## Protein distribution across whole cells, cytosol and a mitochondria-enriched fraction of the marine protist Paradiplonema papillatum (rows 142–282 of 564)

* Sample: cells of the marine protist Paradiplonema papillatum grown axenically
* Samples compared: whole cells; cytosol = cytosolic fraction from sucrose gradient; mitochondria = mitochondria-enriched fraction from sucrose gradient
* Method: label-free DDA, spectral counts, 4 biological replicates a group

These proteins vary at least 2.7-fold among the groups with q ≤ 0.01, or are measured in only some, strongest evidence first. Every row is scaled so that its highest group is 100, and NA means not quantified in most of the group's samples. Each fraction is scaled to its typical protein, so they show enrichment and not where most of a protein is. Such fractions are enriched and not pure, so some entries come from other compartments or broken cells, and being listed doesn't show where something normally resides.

id	name	whole cells	cytosol	mitochondria
DIPPA_24346.mRNA.1	Long-chain-fatty-acid--CoA ligase 2	100	7	88
DIPPA_51768.mRNA.1	Uncharacterized protein	7	100	NA
DIPPA_23120.mRNA.1	Purine nucleoside phosphorylase	50	10	100
DIPPA_20816.mRNA.1	Probable protein phosphatase 2C T23F11.1	15	100	NA
DIPPA_00675.mRNA.1	hypothetical protein	54	17	100
DIPPA_21020.mRNA.1	Succinate dehydrogenase iron-sulfur subunit mitochondrial	71	13	100
DIPPA_08343.mRNA.1	Prolycopene isomerase chloroplastic	29	16	100
DIPPA_13695.mRNA.1	RNA-binding protein sym-2	43	100	22
DIPPA_07822.mRNA.1		59	100	16
DIPPA_02461.mRNA.1	Dolichyl-diphosphooligosaccharide--protein glycosyltransferase 48 kDa subunit	64	13	100
DIPPA_14339.mRNA.1	Cold shock protein 1	30	100	12
DIPPA_22291.mRNA.1		69	12	100
DIPPA_10005.mRNA.1	hypothetical protein	42	100	14
DIPPA_28055.mRNA.1	GTP-binding nuclear protein spi1	50	100	21
DIPPA_15658.mRNA.1	5-methyltetrahydropteroyltriglutamate--homocysteine methyltransferase	67	100	24
DIPPA_25797.mRNA.1	Malate synthase G	100	15	82
DIPPA_12052.mRNA.1		89	100	15
DIPPA_25904.mRNA.1	hypothetical protein	57	100	15
DIPPA_16888.mRNA.1		77	19	100
DIPPA_08223.mRNA.1	hypothetical protein	58	13	100
DIPPA_02112.mRNA.1	Stress-induced-phosphoprotein 1	63	100	27
DIPPA_02535.mRNA.1		52	24	100
DIPPA_06165.mRNA.1	Putative proline--tRNA ligase C19C7.06	14	100	NA
DIPPA_11233.mRNA.1	hypothetical protein conserved	57	15	100
DIPPA_20793.mRNA.1	hypothetical protein	44	14	100
DIPPA_03985.mRNA.1	Phosphoribosylformylglycinamidine synthase	15	100	NA
DIPPA_16031.mRNA.1	hypothetical protein	11	100	NA
DIPPA_09821.mRNA.1	argonaute-like protein 1	61	100	32
DIPPA_03039.mRNA.1	hypothetical protein	55	18	100
DIPPA_20627.mRNA.1	Apoptosis inhibitor 5-like protein API5	41	100	15
DIPPA_33974.mRNA.1	Major vault protein	28	100	NA
DIPPA_01472.mRNA.1		16	100	NA
DIPPA_70045.mRNA.1	delta 1-pyrroline-5-carboxylate synthase	26	15	100
DIPPA_06236.mRNA.1	Protein SCP160	49	100	21
DIPPA_06444.mRNA.1	cytochrome c oxidase subunit V	71	20	100
DIPPA_19147.mRNA.1	Transportin-1	16	100	NA
DIPPA_05928.mRNA.1	hypothetical protein	57	17	100
DIPPA_02567.mRNA.1	60S ribosomal protein L26-2	15	100	NA
DIPPA_18760.mRNA.1	hypothetical protein	12	100	NA
DIPPA_25050.mRNA.1	hypothetical protein DQ04_01051070	81	13	100
DIPPA_24500.mRNA.1	Probable glutamate--tRNA ligase cytoplasmic	30	100	NA
DIPPA_02902.mRNA.1		66	100	20
DIPPA_08178.mRNA.1		52	100	17
DIPPA_00509.mRNA.1	Bifunctional aspartokinase/homoserine dehydrogenase 2 chloroplastic	22	100	NA
DIPPA_29860.mRNA.1	Protein phosphatase 2C	12	100	NA
DIPPA_02278.mRNA.2	Cullin-associated NEDD8-dissociated protein 1	16	100	NA
DIPPA_11407.mRNA.1		92	14	100
DIPPA_14400.mRNA.1	Succinate dehydrogenase flavoprotein subunit 1 mitochondrial	68	15	100
DIPPA_25906.mRNA.1	Protein P18 mitochondrial	70	30	100
DIPPA_25625.mRNA.1		65	27	100
DIPPA_24589.mRNA.1	40S ribosomal protein S27	52	100	21
DIPPA_20594.mRNA.1	Phenylalanine--tRNA ligase alpha subunit cytoplasmic	17	100	NA
DIPPA_33465.mRNA.1	hypothetical protein	70	14	100
DIPPA_26297.mRNA.1	T-complex protein 1 subunit epsilon	21	100	NA
TR133520__c8_g2_i1__m.32469	#MITO 1 Mitoprot #PFAM PF00125.19 Histone Core histone H2A/H2B/H3/H4 #BLASTP_UNIREF90 7e-18 Histone H2B	55	17	100
DIPPA_17844.mRNA.1	CTP synthase	22	100	NA
DIPPA_25913.mRNA.1	Uncharacterized protein L780	26	100	NA
DIPPA_15406.mRNA.1	Eukaryotic translation initiation factor 3 subunit M	17	100	NA
DIPPA_08748.mRNA.1	Endo-1 4-beta-xylanase B	14	100	NA
DIPPA_04963.mRNA.1	hypothetical protein	43	100	27
DIPPA_03059.mRNA.1		15	100	NA
DIPPA_14792.mRNA.1	hypothetical protein	68	20	100
DIPPA_09647.mRNA.1	60S ribosomal protein L28	39	100	23
DIPPA_10992.mRNA.1		20	100	NA
DIPPA_26973.mRNA.1		63	100	21
DIPPA_10225.mRNA.1	Sex-lethal homolog	61	100	22
DIPPA_02118.mRNA.1	hypothetical protein	33	100	NA
DIPPA_22510.mRNA.1	Eukaryotic translation initiation factor 3 subunit F	21	100	NA
DIPPA_07729.mRNA.1	Protein phosphatase PP2A regulatory subunit A	24	100	NA
DIPPA_18722.mRNA.1		69	100	25
DIPPA_08181.mRNA.1	Cytochrome b-c1 complex subunit Rieske-3 mitochondrial	58	16	100
DIPPA_02875.mRNA.1		51	100	17
DIPPA_17145.mRNA.1	Alanine--tRNA ligase	28	100	NA
DIPPA_28059.mRNA.1	V-type proton ATPase subunit a2	88	14	100
DIPPA_32749.mRNA.1	GTP-binding protein TypA/BipA homolog	45	18	100
DIPPA_18919.mRNA.1	hypothetical protein	73	100	18
DIPPA_26593.mRNA.1	Eukaryotic peptide chain release factor GTP-binding subunit	18	100	NA
DIPPA_19854.mRNA.1	Uncharacterized protein C458.02c	28	100	NA
DIPPA_06286.mRNA.1		61	37	100
DIPPA_11393.mRNA.1		34	100	NA
DIPPA_07834.mRNA.1	40S ribosomal protein S1-A	37	100	NA
DIPPA_35494.mRNA.1	Protein henna	57	23	100
DIPPA_00430.mRNA.1	Heat shock protein homolog SSE1	17	100	NA
DIPPA_12955.mRNA.1	Protein phosphatase 2C	29	100	NA
DIPPA_28298.mRNA.1	Kinesin-3	71	24	100
DIPPA_27234.mRNA.1		12	100	NA
DIPPA_15714.mRNA.1	Regulator of nonsense transcripts 1 homolog	24	100	NA
DIPPA_00959.mRNA.1	tRNA-aminoacylation cofactor ARC1	32	100	NA
DIPPA_35940.mRNA.1	Polyadenylate-binding protein-interacting protein 8	31	100	16
DIPPA_35792.mRNA.1	Protein sum2	19	100	NA
DIPPA_07221.mRNA.1	Uncharacterized protein At2g34160	24	100	NA
DIPPA_04885.mRNA.1	Myosin heavy chain kinase A	20	NA	100
DIPPA_19936.mRNA.1	hypothetical protein	20	100	NA
DIPPA_23705.mRNA.1	hypothetical protein	26	100	NA
DIPPA_20291.mRNA.1	T-complex protein 1 subunit alpha	37	100	NA
DIPPA_20171.mRNA.1	hypothetical protein	63	100	21
DIPPA_25191.mRNA.1	2-oxoglutarate dehydrogenase mitochondrial	51	24	100
DIPPA_08621.mRNA.1	N-terminal acetyltransferase A complex subunit nat1	26	100	NA
DIPPA_29361.mRNA.1	Alcohol dehydrogenase class-3	30	100	NA
DIPPA_08341.mRNA.1	Ubiquinol-cytochrome-c reductase complex core protein 2 mitochondrial	79	27	100
DIPPA_12572.mRNA.1	Thioredoxin-1	21	100	NA
DIPPA_24665.mRNA.1	Eukaryotic translation initiation factor 3 subunit B	29	100	NA
DIPPA_06187.mRNA.1	Oxygen-dependent coproporphyrinogen-III oxidase	15	NA	100
DIPPA_12843.mRNA.1	RNA-binding protein BRN1	31	100	NA
DIPPA_02225.mRNA.1	hypothetical protein	22	100	NA
DIPPA_06407.mRNA.1		25	100	NA
DIPPA_16184.mRNA.1	hypothetical protein	86	24	100
DIPPA_27993.mRNA.1	Triphosphate tunel metalloenzyme 3	21	100	NA
DIPPA_28415.mRNA.1	Protein psi1	26	100	NA
DIPPA_23936.mRNA.1	60S ribosomal protein L38	48	100	28
DIPPA_08623.mRNA.1	Probable protein phosphatase 2C 5	25	100	NA
DIPPA_30843.mRNA.1	hypothetical protein TM35_000481390	71	20	100
DIPPA_06130.mRNA.1	Glyoxylase B2	22	100	NA
DIPPA_07150.mRNA.1	Eukaryotic translation initiation factor 3 subunit I	29	100	NA
DIPPA_14616.mRNA.1		100	26	98
DIPPA_31238.mRNA.1	Eukaryotic translation initiation factor 3 subunit L	31	100	NA
DIPPA_12590.mRNA.1	Arginine--tRNA ligase	23	100	NA
DIPPA_07733.mRNA.1	Serine/threonine-protein phosphatase alpha-2 isoform	71	100	24
DIPPA_01624.mRNA.1	Threonine--tRNA ligase cytoplasmic	32	100	NA
DIPPA_06384.mRNA.1		22	100	NA
DIPPA_05951.mRNA.1	40S ribosomal protein SA	26	100	NA
DIPPA_08622.mRNA.1	DnaJ protein ERDJ3B	51	19	100
DIPPA_02447.mRNA.1	Coatomer subunit beta-2	23	100	NA
DIPPA_16347.mRNA.1	26S proteasome non-ATPase regulatory subunit 1 homolog B	21	100	NA
DIPPA_12058.mRNA.1	hypothetical protein	24	100	NA
DIPPA_32710.mRNA.1	hypothetical protein	29	100	NA
DIPPA_10570.mRNA.1	NADH-cytochrome b5 reductase-like protein	26	NA	100
DIPPA_07360.mRNA.1	26S protease regulatory subunit 4 homolog	25	100	NA
DIPPA_23421.mRNA.1	Formate--tetrahydrofolate ligase	32	100	NA
DIPPA_00606.mRNA.1	hypothetical protein DQ04_01031100	28	100	NA
DIPPA_22075.mRNA.1		18	100	NA
DIPPA_05844.mRNA.1		22	100	NA
DIPPA_06227.mRNA.1		28	100	NA
DIPPA_04799.mRNA.1		66	26	100
DIPPA_02934.mRNA.1		36	100	NA
DIPPA_12097.mRNA.1		65	100	29
DIPPA_08220.mRNA.1	hypothetical protein	54	24	100
DIPPA_27174.mRNA.1	Hsp90 co-chaperone Cdc37	24	100	NA
DIPPA_02090.mRNA.1	Peptidyl-prolyl cis-trans isomerase B	35	100	NA
DIPPA_16498.mRNA.1		34	100	NA
DIPPA_22099.mRNA.1	Coatomer subunit delta-1	29	100	NA